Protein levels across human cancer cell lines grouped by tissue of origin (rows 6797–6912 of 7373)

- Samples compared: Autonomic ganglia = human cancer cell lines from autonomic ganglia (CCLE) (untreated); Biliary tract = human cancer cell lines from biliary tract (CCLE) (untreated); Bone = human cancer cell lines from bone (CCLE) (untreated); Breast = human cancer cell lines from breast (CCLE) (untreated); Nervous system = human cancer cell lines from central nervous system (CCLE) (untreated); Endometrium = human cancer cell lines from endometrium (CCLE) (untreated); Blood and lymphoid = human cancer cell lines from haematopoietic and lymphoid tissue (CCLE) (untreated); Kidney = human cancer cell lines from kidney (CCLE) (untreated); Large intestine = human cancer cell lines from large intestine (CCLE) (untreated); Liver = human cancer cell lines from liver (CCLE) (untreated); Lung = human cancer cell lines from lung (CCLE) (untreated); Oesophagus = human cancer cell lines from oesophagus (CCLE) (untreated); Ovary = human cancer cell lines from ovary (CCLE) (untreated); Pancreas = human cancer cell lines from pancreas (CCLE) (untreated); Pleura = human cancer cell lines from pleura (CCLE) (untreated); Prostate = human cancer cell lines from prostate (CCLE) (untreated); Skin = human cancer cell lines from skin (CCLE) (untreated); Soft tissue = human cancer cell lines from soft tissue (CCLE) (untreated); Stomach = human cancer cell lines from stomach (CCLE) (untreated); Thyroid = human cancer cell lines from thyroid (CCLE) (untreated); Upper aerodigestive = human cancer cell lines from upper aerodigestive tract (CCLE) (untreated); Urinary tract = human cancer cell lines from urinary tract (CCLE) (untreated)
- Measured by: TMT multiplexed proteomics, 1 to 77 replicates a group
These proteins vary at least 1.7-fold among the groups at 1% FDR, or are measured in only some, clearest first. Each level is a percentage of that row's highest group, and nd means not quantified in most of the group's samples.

gene,accession,protein,Autonomic ganglia,Biliary tract,Bone,Breast,Nervous system,Endometrium,Blood and lymphoid,Kidney,Large intestine,Liver,Lung,Oesophagus,Ovary,Pancreas,Pleura,Prostate,Skin,Soft tissue,Stomach,Thyroid,Upper aerodigestive,Urinary tract
ABCF3,Q9NUQ8,ATP-binding cassette sub-family F member 3,64,65,63,79,65,61,76,94,79,55,67,68,61,57,100,61,76,66,65,78,53,57
ARF6,P62330,ADP-ribosylation factor 6,53,72,44,68,59,49,55,71,84,66,59,81,64,88,69,49,58,60,87,100,62,65
ESF1,Q9H501,ESF1 homolog,100,80,80,45,57,81,65,47,60,67,66,80,59,74,72,69,66,66,70,47,78,62
TBC1D8B,Q0IIM8,TBC1 domain family member 8B,100,74,75,50,70,61,82,98,67,64,61,51,64,57,70,67,69,58,52,66,48,55
COA4,Q9NYJ1,"Cytochrome c oxidase assembly factor 4 homolog, mitochondrial",42,63,58,nd,43,60,100,nd,nd,47,nd,46,64,64,87,nd,nd,49,nd,51,nd,62
NISCH,Q9Y2I1,Nischarin,40,76,99,87,96,100,95,77,77,76,81,75,82,78,83,94,95,84,91,80,68,72
NHLRC3,Q5JS37,NHL repeat-containing protein 3,40,100,63,69,85,81,49,92,85,88,60,67,64,87,47,62,79,84,76,52,68,58
FAHD1,Q6P587,"Oxaloacetate tautomerase FAHD1, mitochondrial",100,65,46,71,70,82,42,85,82,80,76,75,69,66,59,73,67,68,70,76,86,61
MACROH2A1,O75367,Core histone macro-H2A.1,50,79,44,81,78,78,61,72,74,82,68,73,74,71,52,59,51,44,73,69,100,75
UBR1,Q8IWV7,E3 ubiquitin-protein ligase UBR1,38,nd,46,48,56,42,54,63,54,47,54,38,48,55,54,56,61,50,59,100,50,45
CLPTM1L,Q96KA5,Lipid scramblase CLPTM1L,78,89,87,99,100,68,54,83,58,76,92,88,80,77,73,50,69,65,69,75,91,72
UBAC1,Q9BSL1,Ubiquitin-associated domain-containing protein 1,87,48,63,73,72,58,100,87,81,72,69,81,69,64,94,66,77,84,81,95,68,69
AFF1,P51825,AF4/FMR2 family member 1,55,48,72,63,53,80,100,80,78,75,76,91,89,73,81,81,61,49,59,75,75,93
ZBTB24,O43167,Zinc finger and BTB domain-containing protein 24,nd,100,83,88,nd,nd,nd,nd,72,nd,70,91,75,nd,nd,nd,90,57,84,nd,94,nd
ARF3,P61204,ADP-ribosylation factor 3,62,62,67,87,72,64,78,100,82,72,64,57,72,68,82,60,74,64,87,82,70,55
TMEM208,Q9BTX3,Transmembrane protein 208,62,100,61,68,95,71,48,98,91,81,84,76,87,93,87,74,73,65,75,93,88,57
SLC35A2,P78381,UDP-galactose translocator,nd,nd,nd,78,nd,nd,nd,nd,57,nd,nd,55,nd,nd,nd,57,46,nd,nd,100,nd,nd
TUBB2A,Q13885,Tubulin beta-2A chain,76,46,100,80,72,64,83,87,59,69,81,58,62,59,69,83,85,98,69,74,53,75
HNRNPUL1,Q9BUJ2,Heterogeneous nuclear ribonucleoprotein U-like protein 1,60,57,100,78,55,76,75,62,64,70,76,69,70,68,45,70,56,84,75,85,73,66
AEBP2,Q6ZN18,Zinc finger protein AEBP2,nd,nd,90,49,59,78,60,47,63,58,59,100,59,65,60,71,62,72,44,38,80,85
PPIG,Q13427,Peptidyl-prolyl cis-trans isomerase G,76,82,67,76,63,80,100,62,82,82,80,90,91,70,58,81,73,70,65,56,92,81
TMEM238,C9JI98,Transmembrane protein 238,nd,50,nd,68,nd,nd,nd,nd,66,nd,48,58,nd,67,56,nd,nd,nd,nd,nd,100,54
KIF13A,Q9H1H9,Kinesin-like protein KIF13A,53,100,53,59,71,42,46,67,46,56,51,57,55,51,95,49,64,54,55,71,63,43
GABPB2,Q8TAK5,GA-binding protein subunit beta-2,nd,nd,97,nd,47,61,78,nd,nd,nd,nd,52,69,84,50,74,nd,51,78,67,70,100
GSK3A,P49840,Glycogen synthase kinase-3 alpha,93,85,68,86,70,67,93,86,87,73,76,58,71,57,63,57,84,81,94,100,56,72
RABGAP1,Q9Y3P9,Rab GTPase-activating protein 1,51,40,52,72,56,51,51,55,57,55,49,59,56,60,68,44,49,70,61,100,56,49
SMC5,Q8IY18,Structural maintenance of chromosomes protein 5,52,78,65,61,74,63,76,57,72,75,72,74,76,68,84,60,63,83,68,100,84,67
PRKAR1B,P31321,cAMP-dependent protein kinase type I-beta regulatory subunit,59,44,61,64,82,65,71,90,56,62,65,64,58,71,100,85,84,74,47,71,58,71
EREG,O14944,Proepiregulin,nd,48,nd,nd,73,59,nd,nd,nd,65,nd,nd,nd,nd,42,44,nd,nd,64,99,100,nd
AGO1,Q9UL18,Protein argonaute-1,49,nd,43,67,91,46,62,71,68,64,61,55,61,57,68,nd,59,64,74,100,57,57
SEL1L,Q9UBV2,Protein sel-1 homolog 1,67,57,57,77,77,55,50,49,60,76,66,69,59,73,61,68,64,55,67,74,100,63
CYBC1,Q9BQA9,Cytochrome b-245 chaperone 1,49,100,66,72,77,53,52,64,43,54,56,45,59,55,48,54,52,50,43,64,62,59
NUP98,P52948,Nuclear pore complex protein Nup98-Nup96,87,79,100,70,70,88,87,70,78,82,81,88,78,85,57,83,73,88,75,63,96,82
NCBP2,P52298,Nuclear cap-binding protein subunit 2,73,53,100,60,58,85,62,52,66,65,64,79,69,66,55,63,58,68,59,61,73,66
POMT2,Q9UKY4,Protein O-mannosyl-transferase 2,nd,100,nd,nd,nd,nd,nd,nd,nd,nd,nd,nd,nd,nd,nd,53,nd,nd,nd,nd,nd,nd
SNIP1,Q8TAD8,Smad nuclear-interacting protein 1,100,nd,75,62,65,78,77,51,63,65,73,88,73,64,46,84,64,73,67,50,90,77
CDK12,Q9NYV4,Cyclin-dependent kinase 12,71,75,59,59,61,82,70,55,69,79,72,97,65,72,67,77,68,78,74,54,100,85
ORC2,Q13416,Origin recognition complex subunit 2,86,65,97,71,74,90,92,67,84,90,86,89,89,73,57,73,70,100,81,76,82,80
RARS1,P54136,"Arginine--tRNA ligase, cytoplasmic",65,64,47,74,67,52,65,95,71,69,67,70,76,65,100,50,66,69,81,98,67,63
TRAPPC1,Q9Y5R8,Trafficking protein particle complex subunit 1,nd,87,63,87,89,62,94,84,81,77,87,51,73,69,100,84,85,65,74,82,68,74
PIGA,P37287,Phosphatidylinositol N-acetylglucosaminyltransferase subunit A,69,nd,nd,66,99,nd,56,74,66,71,81,69,61,75,nd,60,100,83,78,94,95,84
CCNDBP1,O95273,Cyclin-D1-binding protein 1,100,nd,47,56,70,65,71,94,49,61,66,57,63,70,70,nd,59,39,49,67,nd,73
SLC8A1,P32418,Sodium/calcium exchanger 1,77,nd,nd,84,55,nd,nd,77,69,nd,80,nd,nd,87,100,72,80,nd,89,nd,71,nd
H4C1,P62805,Histone H4,48,67,75,81,78,60,99,71,82,77,67,74,74,73,54,61,61,70,92,100,86,84
KRBA1,A5PL33,Protein KRBA1,49,nd,100,nd,nd,nd,nd,nd,nd,nd,nd,nd,nd,nd,42,nd,nd,nd,nd,nd,nd,nd
DIMT1,Q9UNQ2,Dimethyladenosine transferase,51,93,42,47,52,56,72,62,62,58,61,51,58,60,100,51,65,55,69,86,65,57
EDC4,Q6P2E9,Enhancer of mRNA-decapping protein 4,70,100,85,78,66,75,88,84,75,83,73,78,70,74,83,51,69,73,74,72,67,78
VAMP4,O75379,Vesicle-associated membrane protein 4,nd,nd,59,65,100,51,42,70,60,58,56,56,64,70,68,39,74,64,41,51,48,51
ABL2,P42684,Tyrosine-protein kinase ABL2,100,65,54,72,58,68,86,88,64,68,68,76,59,52,42,78,93,59,65,74,66,65
DNAL1,Q4LDG9,Dynein axonemal light chain 1,nd,nd,88,60,83,100,52,74,69,62,82,53,65,69,53,90,83,87,69,86,62,77
NCOA4,Q13772,Nuclear receptor coactivator 4,51,51,60,53,57,66,48,75,65,57,50,50,65,83,100,76,52,49,80,48,96,59
SRPK2,P78362,SRSF protein kinase 2,44,100,62,68,89,60,69,80,66,62,68,61,57,56,66,60,84,75,64,67,70,62
EP300,Q09472,Histone acetyltransferase p300,51,73,67,84,80,89,87,62,69,98,74,100,81,66,50,68,81,96,76,76,73,95
CTDSP1,Q9GZU7,Carboxy-terminal domain RNA polymerase II polypeptide A small phosphatase 1,51,nd,61,68,62,67,69,71,85,85,65,65,78,86,83,63,54,81,100,46,80,76
RPL24,P83731,Large ribosomal subunit protein eL24,40,56,69,61,66,49,72,83,69,57,59,53,66,64,73,48,77,73,71,100,69,60
DHX30,Q7L2E3,ATP-dependent RNA helicase DHX30,51,98,72,71,90,78,76,51,71,80,78,66,79,71,69,66,93,91,72,100,64,74
DCAF1,Q9Y4B6,DDB1- and CUL4-associated factor 1,45,83,69,65,89,74,81,54,72,60,74,85,76,71,84,78,84,63,100,71,76,89
ZDHHC4,Q9NPG8,Palmitoyltransferase ZDHHC4,nd,nd,nd,nd,nd,nd,nd,nd,41,nd,nd,nd,nd,nd,nd,66,nd,nd,49,80,100,nd
GARRE1,O15063,Granule associated Rac and RHOG effector protein 1,nd,nd,88,83,86,100,67,71,66,85,68,64,98,61,65,66,80,79,84,79,50,65
RPP25L,Q8N5L8,Ribonuclease P protein subunit p25-like protein,40,54,59,63,76,80,64,73,57,72,57,66,58,57,47,100,52,69,53,73,64,78
DDHD1,Q8NEL9,Phospholipase DDHD1,75,70,93,68,63,61,88,53,70,81,78,85,71,47,84,45,70,100,64,81,44,60
CAMKMT,Q7Z624,Calmodulin-lysine N-methyltransferase,61,nd,79,65,53,64,100,64,67,59,63,56,77,66,nd,45,59,63,64,nd,50,49
PAAT,Q9H8K7,ATPase PAAT,100,78,75,51,62,63,57,56,49,56,65,44,62,60,71,43,55,73,42,nd,42,66
RPL38,P63173,Large ribosomal subunit protein eL38,81,52,85,73,61,78,95,71,85,67,75,63,67,76,85,80,89,95,100,50,77,75
RPS10P5,Q9NQ39,Putative ribosomal protein eS10-like,57,53,50,66,65,51,76,71,77,68,63,58,61,68,84,60,67,80,70,100,61,57
WDR20,Q8TBZ3,WD repeat-containing protein 20,67,nd,59,74,66,100,59,55,67,68,73,71,87,73,57,80,61,71,81,84,75,62
PCGF5,Q86SE9,Polycomb group RING finger protein 5,62,nd,67,42,87,80,83,89,79,74,84,86,72,100,61,65,nd,37,81,61,90,79
MKRN1,Q9UHC7,E3 ubiquitin-protein ligase makorin-1,55,57,63,86,93,75,100,69,91,61,72,74,67,74,62,100,86,44,75,55,70,85
NAF1,Q96HR8,H/ACA ribonucleoprotein complex non-core subunit NAF1,nd,49,72,66,51,70,100,52,62,63,68,59,62,62,nd,59,56,59,63,50,64,48
ACTR6,Q9GZN1,Actin-related protein 6,66,100,76,78,62,78,68,54,67,69,67,78,72,72,55,65,61,57,73,42,77,78
GADD45GIP1,Q8TAE8,Large ribosomal subunit protein mL64,97,65,82,77,58,77,100,63,85,81,84,83,82,82,56,72,83,65,75,61,77,80
RHOA,P61586,Transforming protein RhoA,66,52,76,81,87,82,100,74,76,80,72,68,76,75,98,69,83,63,79,75,76,80
ANKHD1,Q8IWZ3,Ankyrin repeat and KH domain-containing protein 1,74,57,72,83,64,64,100,75,77,66,71,77,70,68,81,73,72,76,88,64,61,89
IFT88,Q13099,Intraflagellar transport protein 88 homolog,71,nd,61,65,76,60,65,68,74,39,nd,nd,61,64,60,47,73,84,70,100,57,55
FADD,Q13158,FAS-associated death domain protein,81,46,76,81,80,68,100,78,73,75,70,88,73,59,99,78,80,57,73,72,96,76
RHBDD1,Q8TEB9,Rhomboid-related protein 4,nd,nd,nd,75,nd,nd,nd,nd,79,nd,81,nd,68,77,66,nd,67,nd,49,nd,85,100
FOXD2,O60548,Forkhead box protein D2,38,nd,nd,nd,nd,nd,nd,nd,nd,nd,nd,nd,nd,nd,nd,nd,nd,100,nd,nd,nd,nd
DIP2A,Q14689,Disco-interacting protein 2 homolog A,76,nd,45,76,78,49,69,80,73,56,63,59,61,64,100,84,67,62,65,77,50,58
MKLN1,Q9UL63,Muskelin,92,59,100,74,96,90,71,76,60,68,77,71,72,72,56,74,85,90,70,74,69,73
ERCC2,P18074,General transcription and DNA repair factor IIH helicase subunit XPD,48,78,59,60,64,67,58,76,66,79,69,70,80,82,100,49,73,84,62,99,89,79
GORAB,Q5T7V8,RAB6-interacting golgin,93,42,82,85,92,75,59,100,74,65,60,71,74,73,53,84,77,72,73,74,59,75
COQ7,Q99807,"NADPH-dependent 3-demethoxyubiquinone 3-hydroxylase, mitochondrial",53,64,85,75,51,74,51,68,100,84,75,65,57,76,42,95,62,49,68,52,80,57
NUF2,Q9BZD4,Kinetochore protein Nuf2,62,43,59,75,67,63,93,63,62,69,65,65,60,64,51,65,69,66,64,100,54,85
NIP7,Q9Y221,60S ribosome subunit biogenesis protein NIP7 homolog,83,100,66,60,52,76,64,55,71,84,80,92,74,63,91,64,68,71,76,51,99,62
GALNT11,Q8NCW6,Polypeptide N-acetylgalactosaminyltransferase 11,nd,77,63,75,82,74,49,81,68,62,69,62,73,83,46,76,83,74,83,100,59,85
COX7A2,P14406,"Cytochrome c oxidase subunit 7A2, mitochondrial",55,nd,66,70,83,100,55,57,77,65,75,84,79,81,62,80,65,58,72,43,89,70
STRN,O43815,Striatin,72,62,100,81,82,82,83,71,75,57,76,87,73,81,94,72,74,72,69,61,79,72
TLCD1,Q96CP7,TLC domain-containing protein 1,nd,nd,48,nd,nd,nd,nd,nd,nd,nd,nd,nd,nd,nd,nd,nd,nd,100,nd,45,nd,nd
UQCRC2,P22695,"Cytochrome b-c1 complex subunit 2, mitochondrial",69,100,81,80,64,83,52,60,66,66,74,81,84,77,96,90,72,81,65,81,89,67
AAMP,Q13685,Angio-associated migratory cell protein,76,51,59,56,39,46,67,63,61,65,59,60,52,51,100,41,64,86,66,50,39,59
NKIRAS1,Q9NYS0,NF-kappa-B inhibitor-interacting Ras-like protein 1,100,nd,75,nd,68,nd,42,52,nd,nd,nd,nd,nd,nd,54,nd,88,78,nd,42,nd,nd
SETDB1,Q15047,Histone-lysine N-methyltransferase SETDB1,75,65,77,78,72,84,82,68,61,76,71,100,80,69,65,68,72,78,67,55,78,88
CLK1,P49759,Dual specificity protein kinase CLK1,62,66,49,55,62,59,58,39,62,68,66,55,64,52,61,55,62,76,67,100,96,52
NDUFB11,Q9NX14,"NADH dehydrogenase [ubiquinone] 1 beta subcomplex subunit 11, mitochondrial",67,69,100,70,85,72,53,55,64,69,67,75,68,60,84,72,74,66,64,52,78,60
TUSC2,O75896,Tumor suppressor candidate 2,68,nd,70,63,90,100,46,50,49,57,56,67,69,59,63,79,71,62,90,44,55,57
VAPA,Q9P0L0,Vesicle-associated membrane protein-associated protein A,86,81,69,80,80,67,73,56,56,67,80,74,72,76,61,64,54,60,71,81,100,99
UGP2,Q16851,UTP--glucose-1-phosphate uridylyltransferase,48,63,45,66,56,44,70,75,67,60,57,46,57,56,100,38,61,65,61,79,49,51
SEC63,Q9UGP8,Translocation protein SEC63 homolog,70,65,86,79,94,59,58,63,55,93,72,69,62,68,90,68,75,73,70,93,100,61
DNMT1,F5GX68,,nd,nd,nd,72,nd,nd,nd,50,64,76,78,77,100,90,nd,63,76,86,90,nd,84,84
DPH1,Q9BZG8,2-(3-amino-3-carboxypropyl)histidine synthase subunit 1,nd,50,59,66,53,45,88,79,84,75,58,73,56,49,63,62,66,58,80,100,52,49
OPA1,O60313,"Dynamin-like GTPase OPA1, mitochondrial",56,100,58,63,73,76,47,54,64,53,60,79,69,67,74,54,64,60,65,72,81,57
TTC27,Q6P3X3,Tetratricopeptide repeat protein 27,64,72,42,52,53,49,72,83,67,58,61,56,54,49,100,46,55,70,65,77,41,55
SCFD2,Q8WU76,Sec1 family domain-containing protein 2,41,65,55,64,85,58,52,56,63,59,68,54,65,66,77,47,70,73,71,100,61,57
GID4,Q8IVV7,Glucose-induced degradation protein 4 homolog,44,73,65,61,56,100,50,56,52,61,65,81,57,64,91,nd,64,82,71,78,56,nd
ALG5,Q9Y673,Dolichyl-phosphate beta-glucosyltransferase,49,60,71,66,79,55,49,69,79,67,62,67,61,78,47,54,79,62,85,77,100,80
RNF145,Q96MT1,RING finger protein 145,50,98,nd,nd,nd,nd,nd,nd,66,100,98,85,nd,nd,nd,nd,nd,57,nd,nd,nd,nd
EP400,Q96L91,E1A-binding protein p400,71,78,100,67,69,86,76,58,80,82,76,95,82,80,54,72,66,77,75,52,76,86
OVCA2,Q8WZ82,Esterase OVCA2,63,64,53,77,80,89,87,86,78,70,78,70,74,59,63,100,91,68,94,61,70,58
TAF5L,O75529,TAF5-like RNA polymerase II p300/CBP-associated factor-associated factor 65 kDa subunit 5L,79,76,100,65,66,83,59,53,67,69,66,77,71,73,50,61,66,75,61,57,74,79
LRP8,Q14114,Low-density lipoprotein receptor-related protein 8,52,52,50,57,100,72,54,52,52,59,74,72,61,75,60,61,70,59,71,56,64,69
DRG1,Q9Y295,Developmentally-regulated GTP-binding protein 1,41,60,64,57,64,53,67,75,67,74,58,63,54,54,78,41,57,76,74,100,49,45
DAAM2,Q86T65,Disheveled-associated activator of morphogenesis 2,nd,nd,nd,nd,nd,nd,nd,57,nd,nd,nd,nd,nd,nd,nd,nd,100,nd,nd,nd,nd,nd
IMP3,Q9NV31,U3 small nucleolar ribonucleoprotein protein IMP3,62,96,59,54,54,65,60,50,70,69,61,59,65,62,100,59,61,81,68,65,74,57
VPS8,Q8N3P4,Vacuolar protein sorting-associated protein 8 homolog,54,67,56,77,85,61,83,85,84,64,70,59,70,71,100,69,88,75,76,91,66,71
DUSP9,Q99956,Dual specificity protein phosphatase 9,nd,nd,nd,nd,nd,nd,nd,70,nd,nd,nd,nd,nd,nd,51,100,nd,nd,nd,nd,nd,82
ZBTB9,Q96C00,Zinc finger and BTB domain-containing protein 9,82,nd,87,72,61,86,57,43,63,71,68,100,66,72,62,72,65,74,55,63,89,65